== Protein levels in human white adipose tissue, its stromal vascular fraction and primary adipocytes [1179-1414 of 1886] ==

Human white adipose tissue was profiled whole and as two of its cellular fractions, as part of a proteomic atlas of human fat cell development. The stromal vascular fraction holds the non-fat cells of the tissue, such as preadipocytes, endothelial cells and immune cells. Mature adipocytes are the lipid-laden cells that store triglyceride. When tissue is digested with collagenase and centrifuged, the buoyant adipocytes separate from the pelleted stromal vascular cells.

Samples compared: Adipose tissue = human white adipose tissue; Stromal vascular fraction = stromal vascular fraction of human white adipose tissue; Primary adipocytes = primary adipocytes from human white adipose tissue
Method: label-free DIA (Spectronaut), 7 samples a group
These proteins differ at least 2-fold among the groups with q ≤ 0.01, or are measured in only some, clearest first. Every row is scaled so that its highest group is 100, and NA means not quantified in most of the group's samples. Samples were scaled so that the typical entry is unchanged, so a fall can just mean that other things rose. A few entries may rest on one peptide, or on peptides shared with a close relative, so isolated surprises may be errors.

gene	description	Adipose tissue	Stromal vascular fraction	Primary adipocytes
CRYL1	Lambda-crystallin homolog	65	100	43
DLAT	Dihydrolipoyllysine-residue acetyltransferase component of pyruvate dehydrogenase complex, mitochondrial	76	46	100
TGFBR1	TGF-beta receptor type-1	37	31	100
CMPK1	UMP-CMP kinase	86	48	100
SPPL2A	Signal peptide peptidase-like 2A	33	100	33
EIF3E	Eukaryotic translation initiation factor 3 subunit E	47	75	100
SNRPG	Small nuclear ribonucleoprotein G	48	100	38
RBBP7	Histone-binding protein RBBP7	73	100	45
KLC2	Kinesin light chain 2	30	39	100
PAPSS1	Bifunctional 3'-phosphoadenosine 5'-phosphosulfate synthase 1	NA	100	21
UBXN4	UBX domain-containing protein 4	76	35	100
PLEK	Pleckstrin	50	100	27
WDR3	WD repeat-containing protein 3	51	100	41
HK3	Hexokinase-3	29	100	NA
CARD19	Caspase recruitment domain-containing protein 19	32	89	100
XPNPEP3	Xaa-Pro aminopeptidase 3	57	32	100
CTSH	Pro-cathepsin H	33	100	NA
LRIG1	Leucine-rich repeats and immunoglobulin-like domains protein 1	100	30	19
CD248	Endosialin	83	29	100
CSTB	Cystatin-B	81	44	100
PTPRF	Receptor-type tyrosine-protein phosphatase F	100	41	66
ENSEMBL:ENSBTAP00000034412	taurus) similar to C4b-binding protein alpha chain	NA	100	36
MFSD1	Lysosomal dipeptide transporter MFSD1	70	100	39
WARS2	Tryptophan--tRNA ligase, mitochondrial	NA	38	100
CAP1	Adenylyl cyclase-associated protein 1	49	100	58
MFN2	Mitofusin-2	81	44	100
RPAP1	RNA polymerase II-associated protein 1	74	34	100
ENO3	Beta-enolase	72	37	100
PDLIM1	PDZ and LIM domain protein 1	100	91	39
FARP1	FERM, ARHGEF and pleckstrin domain-containing protein 1	53	100	34
ALYREF	THO complex subunit 4	100	67	36
MYADM	Myeloid-associated differentiation marker	42	100	60
NOLC1	Nucleolar and coiled-body phosphoprotein 1	37	100	NA
FABP3	Fatty acid-binding protein, heart	36	100	NA
ROCK1	Rho-associated protein kinase 1	75	100	47
MARCHF5	E3 ubiquitin-protein ligase MARCHF5	NA	29	100
ATP2A2	Sarcoplasmic/endoplasmic reticulum calcium ATPase 2	49	57	100
TP53I11	Tumor protein p53-inducible protein 11	32	100	NA
MT-ND4	NADH-ubiquinone oxidoreductase chain 4	33	81	100
RHOT1	Mitochondrial Rho GTPase 1	48	37	100
RTN2	Reticulon-2	NA	100	26
RBPMS	RNA-binding protein with multiple splicing	100	37	79
EPB41L1	Band 4.1-like protein 1	99	47	100
PCOLCE2	Procollagen C-endopeptidase enhancer 2	100	62	35
U2AF2	Splicing factor U2AF 65 kDa subunit	38	100	32
ECHDC3	Enoyl-CoA hydratase domain-containing protein 3, mitochondrial	61	24	100
NDUFS1	NADH-ubiquinone oxidoreductase 75 kDa subunit, mitochondrial	51	45	100
GSTO1	Glutathione S-transferase omega-1	77	100	42
RFC4	Replication factor C subunit 4	NA	100	36
TARS2	Threonine--tRNA ligase, mitochondrial	100	82	39
BCAM	Basal cell adhesion molecule	100	94	42
TMTC3	Protein O-mannosyl-transferase TMTC3	39	82	100
VPS37C	Vacuolar protein sorting-associated protein 37C	100	51	41
SNRPA1	U2 small nuclear ribonucleoprotein A'	78	100	37
DOCK8	Dedicator of cytokinesis protein 8	NA	100	38
MMRN2	Multimerin-2	100	30	NA
IAH1	Isoamyl acetate-hydrolyzing esterase 1 homolog	56	38	100
ASAP3	Arf-GAP with SH3 domain, ANK repeat and PH domain-containing protein 3	100	32	NA
RPL38	Large ribosomal subunit protein eL38	79	100	38
PDIA6	Protein disulfide-isomerase A6	61	100	44
PARP10	Protein mono-ADP-ribosyltransferase PARP10	NA	100	37
RPL18A	Large ribosomal subunit protein eL20	45	100	52
CD47	Leukocyte surface antigen CD47	74	100	39
NUCB2	Nucleobindin-2	51	100	42
DRAP1	Dr1-associated corepressor	30	100	NA
LYPLAL1	Lysophospholipase-like protein 1	65	35	100
NDUFA1	NADH dehydrogenase [ubiquinone] 1 alpha subcomplex subunit 1	42	100	NA
RHD	Blood group Rh(D) polypeptide	23	100	NA
CHERP	Calcium homeostasis endoplasmic reticulum protein	51	100	38
EPHX1	Epoxide hydrolase 1	54	50	100
AK2	Adenylate kinase 2, mitochondrial	46	47	100
CRIP1	Cysteine-rich protein 1	24	100	NA
MID1	E3 ubiquitin-protein ligase Midline-1	60	38	100
PSMD14	26S proteasome non-ATPase regulatory subunit 14	53	39	100
GLUL	Glutamine synthetase	76	27	100
THYN1	Thymocyte nuclear protein 1	53	100	41
HTRA1	Serine protease HTRA1	69	100	21
NUP35	Nucleoporin NUP35	90	100	38
MOSPD2	Motile sperm domain-containing protein 2	54	100	44
ME2	NAD-dependent malic enzyme, mitochondrial	43	100	46
ATL2	Atlastin-2	69	48	100
GMPS	GMP synthase [glutamine-hydrolyzing]	60	100	46
LAMP1	Lysosome-associated membrane glycoprotein 1	54	100	45
PGRMC1	Membrane-associated progesterone receptor component 1	56	31	100
PFN1	Profilin-1	43	100	70
HRAS	GTPase HRas	53	44	100
ATXN2L	Ataxin-2-like protein	79	100	48
RPL21	Large ribosomal subunit protein eL21	38	65	100
DDI2	Protein DDI1 homolog 2	100	75	30
SNRPB2	U2 small nuclear ribonucleoprotein B''	70	100	37
ATIC	Bifunctional purine biosynthesis protein ATIC	81	46	100
PPARD	Peroxisome proliferator-activated receptor delta	51	30	100
ECM1	Extracellular matrix protein 1	100	29	NA
NUP62	Nuclear pore glycoprotein p62	95	100	44
FBXL20	F-box/LRR-repeat protein 20	46	36	100
THRAP3	Thyroid hormone receptor-associated protein 3	61	100	49
NCALD	Neurocalcin-delta	66	100	39
ALG11	GDP-Man:Man(3)GlcNAc(2)-PP-Dol alpha-1,2-mannosyltransferase	36	40	100
WDR43	WD repeat-containing protein 43	NA	100	30
ENSG00000262660	ENSG00000262660 readthrough, cDNA FLJ60124, highly similar to Mitochondrial dicarboxylate carrier	98	42	100
MT-CYB	Cytochrome b	44	59	100
UBL3	Ubiquitin-like protein 3	77	40	100
REEP3	Receptor expression-enhancing protein 3	100	36	90
ARHGEF7	Isoform of Q14155, Rho guanine nucleotide exchange factor 7	72	100	43
PLS3	Plastin-3	67	100	40
POFUT1	GDP-fucose protein O-fucosyltransferase 1	59	48	100
CALM1/CALM2/CALM3	Calmodulin-1	86	42	100
EHHADH	Peroxisomal bifunctional enzyme	85	46	100
VTI1B	Vesicle transport through interaction with t-SNAREs homolog 1B	100	47	85
IFIT1	Antiviral innate immune response effector IFIT1	63	100	43
DNAJB11	DnaJ homolog subfamily B member 11	41	100	66
AGPAT1	1-acyl-sn-glycerol-3-phosphate acyltransferase alpha	66	100	38
AP2B1	AP-2 complex subunit beta	60	100	45
RTN4	Reticulon-4	70	47	100
ORMDL2	ORM1-like protein 2	33	61	100
UGDH	UDP-glucose 6-dehydrogenase	58	100	39
C1S	Complement C1s subcomponent	100	30	NA
NSF	Vesicle-fusing ATPase	73	100	50
TBC1D24	TBC1 domain family member 24	70	33	100
NOS2	Nitric oxide synthase, inducible	38	100	NA
S100A11	Protein S100-A11	43	67	100
MOB1B	MOB kinase activator 1B	64	100	44
GDI1	Rab GDP dissociation inhibitor alpha	43	43	100
EIF4EBP2	Eukaryotic translation initiation factor 4E-binding protein 2	NA	43	100
IDH3G	Isocitrate dehydrogenase [NAD] subunit gamma, mitochondrial	57	44	100
PSMC5	26S proteasome regulatory subunit 8	62	50	100
APOO	MICOS complex subunit MIC26	64	48	100
CSDE1	Cold shock domain-containing protein E1	100	49	90
APEX1	DNA repair nuclease/redox regulator APEX1	43	100	46
ZMIZ1	Zinc finger MIZ domain-containing protein 1	47	100	40
PDCD4	Programmed cell death protein 4	73	100	42
CD99L2	CD99 antigen-like protein 2	95	43	100
DCPS	m7GpppX diphosphatase	42	100	NA
CLIC1	Chloride intracellular channel protein 1	53	100	46
NFIX	Nuclear factor 1 X-type	53	100	44
SF3B6	Splicing factor 3B subunit 6	67	100	44
POLR2C	DNA-directed RNA polymerase II subunit RPB3	33	100	52
GID8	Glucose-induced degradation protein 8 homolog	100	30	37
ILKAP	Integrin-linked kinase-associated serine/threonine phosphatase 2C	55	100	41
TMEM167A	Protein kish-A	32	65	100
SORD	Sorbitol dehydrogenase	85	100	35
MCCC1	Methylcrotonoyl-CoA carboxylase subunit alpha, mitochondrial	76	46	100
PPP2R5E	Serine/threonine-protein phosphatase 2A 56 kDa regulatory subunit epsilon isoform	49	100	49
PSMF1	Proteasome inhibitor PI31 subunit	100	93	47
LIG4	DNA ligase 4	NA	100	39
AHNAK2	Protein AHNAK2	40	100	NA
DIAPH1	Protein diaphanous homolog 1	49	100	34
ALDH3B1	Aldehyde dehydrogenase family 3 member B1	43	100	42
PLBD2	Putative phospholipase B-like 2	40	100	46
EBP	3-beta-hydroxysteroid-Delta(8),Delta(7)-isomerase	38	100	100
PPP3CA	Protein phosphatase 3 catalytic subunit alpha	59	100	46
PXMP2	Peroxisomal membrane protein 2	40	35	100
SNX4	Sorting nexin-4	72	100	36
PPP4C	Serine/threonine-protein phosphatase 4 catalytic subunit	NA	100	43
PSMB6	Proteasome subunit beta type-6	86	46	100
MTIF3	Translation initiation factor IF-3, mitochondrial	48	29	100
SRI	Sorcin	88	100	46
BTNL9	Butyrophilin-like protein 9	42	100	NA
SPCS1	Signal peptidase complex subunit 1	28	100	44
ZFYVE19	Abscission/NoCut checkpoint regulator	51	100	30
PARP9	Protein mono-ADP-ribosyltransferase PARP9	100	96	25
GRIP2	Glutamate receptor-interacting protein 2	100	43	NA
SUCLG2	Succinate--CoA ligase [GDP-forming] subunit beta, mitochondrial	56	47	100
SLC1A5	Neutral amino acid transporter B(0)	85	43	100
SIGLEC1	Sialoadhesin	80	23	100
NFAT5	Nuclear factor of activated T-cells 5	NA	100	35
PRORP	Mitochondrial ribonuclease P catalytic subunit	43	30	100
SARNP	SAP domain-containing ribonucleoprotein	71	100	41
POLR2L	DNA-directed RNA polymerases I, II, and III subunit RPABC5	41	76	100
CD200	OX-2 membrane glycoprotein	37	NA	100
MINPP1	Multiple inositol polyphosphate phosphatase 1	NA	41	100
SLC27A3	Long-chain fatty acid transport protein 3	51	100	48
TOP1	DNA topoisomerase 1	40	100	NA
SCP2	Sterol carrier protein 2	42	53	100
EXD2	Exonuclease 3'-5' domain-containing protein 2	NA	100	32
APOE	Apolipoprotein E	100	67	42
PDHB	Pyruvate dehydrogenase E1 component subunit beta, mitochondrial	69	46	100
PPP2R5D	Serine/threonine-protein phosphatase 2A 56 kDa regulatory subunit delta isoform	41	47	100
TXN2	Thioredoxin, mitochondrial	40	49	100
FLAD1	FAD synthase	83	42	100
SMC3	Structural maintenance of chromosomes protein 3	49	100	30
RPS6KA3	Ribosomal protein S6 kinase alpha-3	59	100	45
CSTF1	Cleavage stimulation factor subunit 1	61	100	48
LPGAT1	Acyl-CoA:lysophosphatidylglycerol acyltransferase 1	35	30	100
CLUH	Isoform of O75153, Clustered mitochondria protein homolog	62	24	100
ARHGEF17	Rho guanine nucleotide exchange factor 17	100	67	44
NT5DC1	5'-nucleotidase domain-containing protein 1	73	41	100
SPARC	SPARC	72	37	100
RBM25	RNA-binding protein 25	67	100	29
ETFB	Electron transfer flavoprotein subunit beta	74	47	100
OSTC	Oligosaccharyltransferase complex subunit OSTC	32	100	NA
GYG1	Glycogenin-1	57	100	40
CMTM4	CKLF-like MARVEL transmembrane domain-containing protein 4	76	32	100
ALDH16A1	Aldehyde dehydrogenase family 16 member A1	84	100	50
ABLIM3	Actin-binding LIM protein 3	87	100	30
TM9SF3	Transmembrane 9 superfamily member 3	50	100	62
ASPA	Aspartoacylase	70	40	100
MCFD2	Multiple coagulation factor deficiency protein 2	44	49	100
RMDN3	Regulator of microtubule dynamics protein 3	87	36	100
SMARCA1	SWI/SNF-related matrix-associated actin-dependent regulator of chromatin subfamily A member 1	61	100	38
PPP1R18	Phostensin	96	100	25
CRK	Adapter molecule crk	100	43	85
C1QC	Complement C1q subcomponent subunit C	100	33	NA
DHRS7B	Dehydrogenase/reductase SDR family member 7B	63	48	100
HSPB8	Heat shock protein beta-8	93	38	100
PALMD	Palmdelphin	100	45	92
PPP1R1A	Protein phosphatase 1 regulatory subunit 1A	39	NA	100
CALHM5	Calcium homeostasis modulator protein 5	34	100	NA
PRDX5	Peroxiredoxin-5, mitochondrial	50	62	100
HIP1	Huntingtin-interacting protein 1	64	100	45
ZRANB2	Zinc finger Ran-binding domain-containing protein 2	66	100	37
SHMT2	Serine hydroxymethyltransferase, mitochondrial	45	100	37
CYP27A1	Sterol 26-hydroxylase, mitochondrial	44	100	40
HNRNPUL1	Heterogeneous nuclear ribonucleoprotein U-like protein 1	60	100	40
RPL27	Large ribosomal subunit protein eL27	36	31	100
RBM4	RNA-binding protein 4	49	100	51
COX4I1	Cytochrome c oxidase subunit 4 isoform 1, mitochondrial	61	45	100
IDUA	Alpha-L-iduronidase	38	100	NA
ATP6V0D1	V-type proton ATPase subunit d 1	46	100	49
HINT1	Adenosine 5'-monophosphoramidase HINT1	47	36	100
TMEM30A	Cell cycle control protein 50A	61	100	39
DIAPH2	Protein diaphanous homolog 2	73	50	100
SNRPF	Small nuclear ribonucleoprotein F	36	100	NA
AZGP1	Zinc-alpha-2-glycoprotein	100	32	36
ARL8A	ADP-ribosylation factor-like protein 8A	48	47	100
VPS26C	Vacuolar protein sorting-associated protein 26C	38	58	100
LCLAT1	Lysocardiolipin acyltransferase 1	NA	100	27
APOC1	Apolipoprotein C-I	100	39	35
DOCK1	Dedicator of cytokinesis protein 1	64	100	35
RPS18	Small ribosomal subunit protein uS13	48	93	100
LRCH3	DISP complex protein LRCH3	52	100	41
LCP2	Lymphocyte cytosolic protein 2	41	100	NA
REFSEQ:XP_585019	taurus) similar to afamin	36	100	NA
DNASE2	Deoxyribonuclease-2-alpha	54	100	43
MYL9	Myosin regulatory light polypeptide 9	100	88	48
WARS1	Tryptophan--tRNA ligase, cytoplasmic	65	100	32